Serum bile acids in male Wistar rats after gastric bypass, diet-induced obesity, fecal transplant and antibiotics

Blood serum of male Wistar rats was measured with a targeted bile acid panel. The rats were lean controls, diet-induced obese (DIO) rats on a chow and high-fat choice diet, or rats that had Roux-en-Y gastric bypass (RYGB) surgery. DIO rats were also gavaged weekly with stool from RYGB rats or with fecal filtrate from lean donors, or were pair-fed to the lean-filtrate group's intake. Lean, DIO and RYGB rats also received a four-antibiotic cocktail in drinking water to deplete the gut microbiota, which normally deconjugates bile acids and produces secondary bile acids.

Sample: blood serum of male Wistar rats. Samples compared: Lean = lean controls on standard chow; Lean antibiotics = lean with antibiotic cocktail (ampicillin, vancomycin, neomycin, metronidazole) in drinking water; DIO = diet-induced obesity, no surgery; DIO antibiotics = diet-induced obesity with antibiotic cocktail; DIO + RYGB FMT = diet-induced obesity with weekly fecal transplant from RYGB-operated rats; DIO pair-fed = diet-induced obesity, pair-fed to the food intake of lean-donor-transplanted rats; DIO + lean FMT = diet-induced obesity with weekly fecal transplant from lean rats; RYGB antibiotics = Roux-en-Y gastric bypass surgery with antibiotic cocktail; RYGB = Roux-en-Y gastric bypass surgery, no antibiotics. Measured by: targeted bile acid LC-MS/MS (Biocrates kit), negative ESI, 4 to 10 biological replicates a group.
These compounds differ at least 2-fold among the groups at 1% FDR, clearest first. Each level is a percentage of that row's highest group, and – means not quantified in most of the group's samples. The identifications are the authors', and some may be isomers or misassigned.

compound	Lean	Lean antibiotics	DIO	DIO antibiotics	DIO + RYGB FMT	DIO pair-fed	DIO + lean FMT	RYGB antibiotics	RYGB
Cholic acid	53	<1	34	3	9	44	17	3	100
Glycocholic acid	9	<1	12	3	14	32	16	18	100
Glycoursodeoxycholic acid	11	<1	10	<1	12	14	12	2	100
Chenodeoxycholic acid	42	2	24	7	6	100	16	27	80
omega-Muricholic acid	45	3	28	9	26	37	13	6	100
Glycochenodeoxycholic acid	15	7	10	9	12	32	14	35	100
Tauroursodeoxycholic acid	28	6	54	7	99	22	100	8	53
beta-Muricholic acid	89	13	27	40	20	20	11	22	100
Deoxycholic acid	62	29	87	22	50	100	46	6	76
Hyodeoxycholic acid	65	18	38	22	31	92	28	21	100

Serum from gastric bypass rats without antibiotics has the highest levels of most bile acids, including cholic, glycocholic, glycochenodeoxycholic and ω-muricholic acids; raised circulating bile acids are a well-known consequence of this surgery. Unconjugated cholic acid is near its lowest in all three antibiotic-treated groups, consistent with reduced bacterial deconjugation.